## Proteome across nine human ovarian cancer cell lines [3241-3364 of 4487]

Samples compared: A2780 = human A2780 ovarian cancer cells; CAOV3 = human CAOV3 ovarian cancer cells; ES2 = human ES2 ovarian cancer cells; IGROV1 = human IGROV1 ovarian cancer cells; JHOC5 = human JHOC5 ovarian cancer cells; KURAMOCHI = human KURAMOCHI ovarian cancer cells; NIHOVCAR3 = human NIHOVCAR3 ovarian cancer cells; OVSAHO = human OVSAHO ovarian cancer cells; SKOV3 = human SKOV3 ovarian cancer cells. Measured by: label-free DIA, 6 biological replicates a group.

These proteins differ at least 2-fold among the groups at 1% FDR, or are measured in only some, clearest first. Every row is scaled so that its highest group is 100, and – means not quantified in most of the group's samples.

| Gene name | Name | A2780 | CAOV3 | ES2 | IGROV1 | JHOC5 | KURAMOCHI | NIHOVCAR3 | OVSAHO | SKOV3 |
| --- | --- | --- | --- | --- | --- | --- | --- | --- | --- | --- |
| MAP7D3 | MAP7 domain-containing protein 3 | 45 | 38 | 100 | – | 53 | – | 34 | 27 | 54 |
| SPTLC2 | Serine palmitoyltransferase 2 | 33 | 49 | 37 | 100 | 54 | 33 | 88 | 54 | 78 |
| SYNM | Synemin | 100 | – | – | 31 | – | – | – | – | 84 |
| C3 | Complement C3 | 20 | 57 | 32 | – | 35 | 33 | 100 | 98 | 73 |
| MAP2K2 | Dual specificity mitogen-activated protein kinase kinase 2 | 64 | 76 | 64 | 63 | 47 | 73 | 40 | 97 | 100 |
| B4GAT1 | Beta-1,4-glucuronyltransferase 1 | 90 | 77 | 93 | 69 | 49 | 100 | – | 78 | 23 |
| HMCES | Abasic site processing protein HMCES | 57 | 78 | 30 | 100 | 93 | 39 | 92 | 70 | 62 |
| FBXL12 | F-box/LRR-repeat protein 12 | 100 | – | 59 | 76 | – | 33 | 62 | 91 | 30 |
| MTMR6 | Phosphatidylinositol-3,5-bisphosphate 3-phosphatase MTMR6 | 51 | 33 | 58 | 72 | 100 | 56 | 28 | 38 | 94 |
| LAMP2 | Lysosome-associated membrane glycoprotein 2 | 45 | 100 | 54 | 73 | 100 | 73 | 87 | 81 | 58 |
| NDRG2 | Protein NDRG2 | 22 | 69 | – | 54 | – | 100 | 65 | 40 | – |
| RTL8C | Retrotransposon Gag-like protein 8C | – | 42 | – | 87 | 30 | – | – | 75 | 100 |
| SGTB | Small glutamine-rich tetratricopeptide repeat-containing protein beta | 31 | – | 37 | 37 | 43 | – | – | – | 100 |
| PRSS23 | Serine protease 23 | – | – | 35 | – | 60 | 20 | 43 | 27 | 100 |
| RPRD1A | Regulation of nuclear pre-mRNA domain-containing protein 1A | 100 | 33 | 35 | 60 | 46 | 34 | 39 | 51 | 88 |
| DLG3 | Disks large homolog 3 | 27 | 51 | – | 100 | 37 | 35 | 64 | 43 | 36 |
| DSCC1 | Sister chromatid cohesion protein DCC1 | 66 | – | 33 | 69 | 65 | 100 | 60 | 55 | 54 |
| BCL2L1 | Bcl-2-like protein 1 | – | 50 | – | 42 | 45 | 100 | 76 | 47 | 50 |
| DCK | Deoxycytidine kinase | 64 | 86 | 91 | 61 | 80 | 41 | 100 | 36 | 68 |
| DYRK1B | Dual specificity tyrosine-phosphorylation-regulated kinase 1B | 64 | 57 | – | 46 | – | 55 | 100 | 66 | 40 |
| MME | Neprilysin | 66 | 57 | 100 | – | 25 | – | – | – | – |
| MALSU1 | Mitochondrial assembly of ribosomal large subunit protein 1 | 43 | 34 | 81 | 77 | 95 | 45 | 51 | 100 | 29 |
| TAPBPL | Tapasin-related protein | 22 | 53 | – | – | 100 | 26 | – | 39 | – |
| UBE2S | Ubiquitin-conjugating enzyme E2 S | 39 | 100 | 93 | 69 | 99 | 37 | 66 | 73 | 39 |
| CHTF18 | Chromosome transmission fidelity protein 18 homolog | 58 | – | 34 | 63 | 76 | 100 | 59 | 42 | 71 |
| ACIN1 | Apoptotic chromatin condensation inducer in the nucleus | 75 | 71 | 56 | 100 | 55 | 64 | 47 | 64 | 58 |
| ZNF622 | Cytoplasmic 60S subunit biogenesis factor ZNF622 | 44 | 33 | 49 | 40 | 62 | 28 | 75 | 100 | 44 |
| RBM7 | RNA-binding protein 7 | 100 | 37 | 100 | 93 | 100 | 50 | 51 | 42 | 81 |
| IL1RAP | Interleukin-1 receptor accessory protein | – | – | 36 | 23 | – | 100 | 45 | – | – |
| PCNP | PEST proteolytic signal-containing nuclear protein | 94 | 82 | 77 | 69 | 75 | 83 | 100 | 49 | 71 |
| SNCG | Gamma-synuclein | 43 | 39 | – | – | – | 100 | 100 | 30 | – |
| LRP1 | Prolow-density lipoprotein receptor-related protein 1 | 98 | 35 | – | 62 | – | 71 | 35 | 100 | – |
| EIF3J | Eukaryotic translation initiation factor 3 subunit J | 63 | 73 | 47 | 70 | 60 | 70 | 100 | 53 | 83 |
| BANF1 | Barrier-to-autointegration factor | 46 | 84 | 86 | 64 | 71 | 100 | 47 | 67 | 100 |
| PHF5A | PHD finger-like domain-containing protein 5A | 36 | 84 | 93 | 72 | 100 | 62 | 48 | 44 | 78 |
| SLC67A1 | Solute carrier family 67 member A1 | 46 | 24 | – | 32 | – | 49 | 100 | – | 46 |
| ARL8A/ARL8B | ADP-ribosylation factor-like protein 8A | 40 | 100 | 62 | 50 | 89 | 45 | 36 | 57 | 71 |
| VAV2 | Guanine nucleotide exchange factor VAV2 | 33 | 71 | 53 | 75 | 65 | 77 | 66 | 52 | 100 |
| POLR2A | DNA-directed RNA polymerase II subunit RPB1 | 100 | 57 | 78 | 81 | 64 | 49 | 76 | 59 | 52 |
| PSME4 | Proteasome activator complex subunit 4 | 69 | 63 | 95 | 72 | 39 | 64 | 100 | 55 | 64 |
| ERC1 | ELKS/Rab6-interacting/CAST family member 1 | 58 | 100 | 49 | 57 | 55 | 75 | 77 | 50 | – |
| DHX38 | Pre-mRNA-splicing factor ATP-dependent RNA helicase PRP16 | 100 | 43 | 64 | 83 | 84 | 42 | 50 | 60 | 64 |
| PPP2R5A | Serine/threonine-protein phosphatase 2A 56 kDa regulatory subunit alpha isoform | 51 | 45 | 52 | 64 | 66 | 100 | 46 | 89 | 44 |
| SDHAF2 | Succinate dehydrogenase assembly factor 2, mitochondrial | – | 89 | – | 27 | 24 | 100 | – | 56 | – |
| CHMP2B | Charged multivesicular body protein 2b | 67 | 66 | 98 | 40 | 100 | 38 | 46 | 35 | 63 |
| MMAB | Corrinoid adenosyltransferase MMAB | 64 | 76 | 41 | 69 | 95 | 50 | 53 | 100 | 83 |
| PPM1A | Protein phosphatase 1A | 42 | 79 | 56 | 61 | 47 | 65 | 100 | 57 | 52 |
| SLTM | SAFB-like transcription modulator | 96 | 50 | 61 | 80 | 66 | 66 | 100 | 49 | 52 |
| TRIM24 | Transcription intermediary factor 1-alpha | 59 | 32 | – | 100 | – | 49 | 35 | 70 | 14 |
| AUH | Methylglutaconyl-CoA hydratase, mitochondrial | 19 | – | – | 52 | – | 36 | – | 46 | 100 |
| NDUFA5 | NADH dehydrogenase [ubiquinone] 1 alpha subcomplex subunit 5 | 80 | 65 | 62 | 67 | 68 | 49 | 57 | 100 | 51 |
| FAM83H | Protein FAM83H | – | 72 | – | 100 | 45 | 52 | 61 | 41 | 49 |
| TJAP1 | Tight junction-associated protein 1 | 39 | 92 | 82 | 74 | 88 | 100 | 53 | 94 | 73 |
| SRP9 | Signal recognition particle 9 kDa protein | 53 | 37 | 46 | 78 | 38 | 45 | 45 | 54 | 100 |
| NEDD8 | Ubiquitin-like protein NEDD8 | 59 | 69 | 43 | 66 | 64 | 100 | 73 | 55 | 49 |
| COG5 | Conserved oligomeric Golgi complex subunit 5 | 56 | 44 | 55 | 59 | 36 | 100 | 38 | 54 | 69 |
| HELZ2 | 3'-5' exoribonuclease HELZ2 | – | 100 | – | 39 | 26 | 86 | 33 | 33 | – |
| B4GALT1 | Beta-1,4-galactosyltransferase 1 | 47 | 91 | 64 | 97 | 49 | 39 | 100 | 71 | 54 |
| MRPL3 | Large ribosomal subunit protein uL3m | 59 | 57 | 93 | 73 | 94 | 82 | 82 | 100 | 49 |
| SAMD9 | Sterile alpha motif domain-containing protein 9 | – | 29 | 48 | – | – | 100 | 23 | – | 32 |
| ATP6V0A1 | V-type proton ATPase 116 kDa subunit a 1 | 67 | 57 | 68 | 100 | 82 | 60 | 51 | 33 | 68 |
| EDF1 | Endothelial differentiation-related factor 1 | 64 | 45 | 75 | 100 | 60 | 66 | 84 | 79 | 96 |
| SAMD4A | Protein Smaug homolog 1 | 30 | – | 77 | 44 | 80 | 55 | 100 | 41 | – |
| TOR1AIP2 | Torsin-1A-interacting protein 2 | 100 | 46 | 74 | 67 | 53 | 91 | 97 | 54 | 69 |
| GATC | Glutamyl-tRNA(Gln) amidotransferase subunit C, mitochondrial | 36 | 37 | 43 | 66 | 100 | 66 | 32 | 36 | 37 |
| OBSL1 | Obscurin-like protein 1 | 19 | 100 | 25 | 32 | – | 51 | 52 | 46 | 16 |
| TUBB | Tubulin beta chain | 55 | 69 | 67 | 69 | 72 | 94 | 49 | 56 | 100 |
| MRPS7 | Small ribosomal subunit protein uS7m | 56 | 54 | 59 | 69 | 68 | 65 | 76 | 100 | 44 |
| LRSAM1 | E3 ubiquitin-protein ligase LRSAM1 | 65 | 39 | 77 | 37 | 58 | 76 | 100 | – | 71 |
| NMNAT1 | Nicotinamide/nicotinic acid mononucleotide adenylyltransferase 1 | 34 | 29 | 49 | 29 | 25 | 100 | 57 | 54 | 48 |
| CCDC25 | Coiled-coil domain-containing protein 25 | 80 | 43 | 45 | 71 | 69 | – | 100 | 43 | 42 |
| NR3C1 | Glucocorticoid receptor | – | 100 | 57 | – | 48 | 33 | – | 48 | 78 |
| TSTD1 | Thiosulfate:glutathione sulfurtransferase | – | 84 | – | 36 | 22 | 38 | 74 | 100 | – |
| MYO5C/MYO5B/MYO5A | Unconventional myosin-Vc | – | – | 24 | 55 | 100 | – | 94 | 60 | 56 |
| ANKHD1 | Ankyrin repeat and KH domain-containing protein 1 | 72 | 76 | 55 | 77 | 46 | 49 | 38 | 64 | 100 |
| TSC2 | Tuberin | 35 | – | 31 | 54 | 37 | 100 | 79 | 27 | 47 |
| VAMP2 | Vesicle-associated membrane protein 2 | – | 55 | – | 25 | 15 | 100 | – | 46 | – |
| FANCI | Fanconi anemia group I protein | 89 | 64 | 85 | 90 | 100 | 51 | 47 | 40 | 35 |
| ENPP1 | Ectonucleotide pyrophosphatase/phosphodiesterase family member 1 | – | – | 100 | – | – | 19 | – | – | – |
| SETD3 | Actin-histidine N-methyltransferase | 76 | 100 | 39 | 50 | 56 | 32 | 47 | 30 | 61 |
| KDM2A | Lysine-specific demethylase 2A | 32 | 38 | 75 | 61 | 61 | 39 | 100 | 54 | 36 |
| EHMT1 | Histone-lysine N-methyltransferase EHMT1 | 78 | – | 32 | 100 | – | 48 | 72 | – | 38 |
| HPS6 | BLOC-2 complex member HPS6 | 51 | – | 100 | 34 | 40 | – | 64 | 87 | 27 |
| MRPL14 | Large ribosomal subunit protein uL14m | 93 | 59 | 88 | 80 | 100 | 73 | 78 | 99 | 43 |
| EIF2AK4 | eIF-2-alpha kinase GCN2 | 46 | – | 70 | 26 | 43 | – | 41 | 25 | 100 |
| SLC5A3 | Sodium/myo-inositol cotransporter | 38 | 100 | – | – | 23 | – | 64 | – | 52 |
| FNBP4 | Formin-binding protein 4 | 100 | 35 | 65 | 69 | 38 | 43 | 92 | 45 | – |
| PLEKHA5 | Pleckstrin homology domain-containing family A member 5 | 65 | 31 | 52 | – | 100 | 44 | 40 | – | 44 |
| IWS1 | Protein IWS1 homolog | 100 | 69 | 56 | 83 | 93 | 67 | 77 | 49 | 61 |
| PPP1R2 | Protein phosphatase inhibitor 2 | 30 | 100 | 58 | 32 | 70 | 48 | 44 | 44 | 76 |
| WDR46 | WD repeat-containing protein 46 | 81 | 48 | 90 | 69 | 48 | 26 | 100 | 52 | 39 |
| ASCC2 | Activating signal cointegrator 1 complex subunit 2 | 73 | 53 | 69 | 67 | 100 | 59 | 70 | 31 | 71 |
| ARID1B | AT-rich interactive domain-containing protein 1B | – | 32 | 43 | 47 | 36 | 51 | 21 | 100 | 51 |
| DUS3L | tRNA-dihydrouridine(47) synthase [NAD(P)(+)]-like | 55 | 33 | 85 | 73 | 45 | 19 | 47 | 52 | 100 |
| CKAP2 | Cytoskeleton-associated protein 2 | 56 | 41 | 87 | 83 | 47 | 100 | 61 | 42 | 90 |
| BRCC3 | Lys-63-specific deubiquitinase BRCC36 | 42 | 26 | 55 | 54 | 75 | 47 | 49 | 100 | 76 |
| COQ6 | Ubiquinone biosynthesis monooxygenase COQ6, mitochondrial | 26 | 97 | – | – | 83 | 100 | 76 | 77 | 92 |
| IAH1 | Isoamyl acetate-hydrolyzing esterase 1 homolog | – | 100 | 30 | 67 | – | – | 52 | 76 | 85 |
| ZFYVE16 | Zinc finger FYVE domain-containing protein 16 | 54 | 68 | 59 | 85 | 48 | 34 | 65 | 53 | 100 |
| PIP4K2B | Phosphatidylinositol 5-phosphate 4-kinase type-2 beta | 100 | 31 | 49 | – | 95 | 72 | 38 | 76 | 64 |
| HPF1 | Histone PARylation factor 1 | 66 | 62 | 38 | 64 | 38 | 41 | 100 | 48 | 84 |
| IFT22 | Intraflagellar transport protein 22 homolog | – | – | – | – | 36 | 100 | 69 | 93 | 67 |
| STAU2 | Double-stranded RNA-binding protein Staufen homolog 2 | 64 | 48 | 63 | 56 | 92 | 76 | 55 | 49 | 100 |
| PHF23 | PHD finger protein 23 | 100 | 32 | 51 | 45 | 23 | 70 | 23 | 32 | – |
| PLEKHA7 | Pleckstrin homology domain-containing family A member 7 | – | 52 | – | 21 | – | 30 | – | – | 100 |
| UBQLN1 | Ubiquilin-1 | 100 | 48 | 91 | 79 | 54 | 57 | 87 | 62 | 67 |
| CPNE4 | Copine-4 | – | – | – | 21 | – | 100 | – | – | – |
| SF3B4 | Splicing factor 3B subunit 4 | 60 | 69 | 77 | 60 | 79 | 57 | 40 | 100 | 55 |
| TMED3 | Transmembrane emp24 domain-containing protein 3 | 65 | 43 | 38 | 39 | 100 | 31 | 69 | 32 | 37 |
| BAG5 | BAG family molecular chaperone regulator 5 | 41 | 47 | 35 | 52 | 58 | 53 | 100 | 33 | 56 |
| PDCL3 | Phosducin-like protein 3 | 30 | 53 | 80 | 63 | 100 | 65 | 67 | 63 | 64 |
| AP2S1 | AP-2 complex subunit sigma | 52 | 58 | 46 | 80 | 56 | 80 | 43 | 60 | 100 |
| PKP4 | Plakophilin-4 | 52 | 27 | – | 60 | 34 | 100 | – | 31 | 53 |
| AP1G2 | AP-1 complex subunit gamma-like 2 | 75 | 100 | – | 38 | 39 | 40 | 79 | 40 | – |
| ZNF346 | Zinc finger protein 346 | – | 64 | – | 29 | 64 | 58 | – | 100 | 78 |
| AMOTL2 | Angiomotin-like protein 2 | – | – | 86 | 47 | 100 | 14 | 41 | – | – |
| LIN28B | Protein lin-28 homolog B | 100 | – | – | – | – | 26 | – | – | – |
| HSD17B7 | 3-keto-steroid reductase/17-beta-hydroxysteroid dehydrogenase 7 | 100 | 50 | – | 48 | 88 | 29 | 58 | 37 | – |
| TXNL4A | Thioredoxin-like protein 4A | 67 | 26 | 59 | 58 | 76 | 35 | – | 100 | 28 |
| GPRC5C | G-protein coupled receptor family C group 5 member C | – | 100 | – | 75 | – | – | 16 | – | 22 |
| POM121 | Nuclear envelope pore membrane protein POM 121 | 64 | 31 | 34 | 100 | 38 | 63 | 43 | 57 | – |
| ARHGAP5 | Rho GTPase-activating protein 5 | 71 | 45 | 41 | 44 | 87 | 100 | 41 | 39 | 60 |
| STX10 | Syntaxin-10 | 68 | 82 | 78 | 55 | 24 | 69 | – | 100 | 86 |
| SUDS3 | Sin3 histone deacetylase corepressor complex component SDS3 | 100 | 70 | 48 | 58 | 34 | 48 | 69 | 50 | 51 |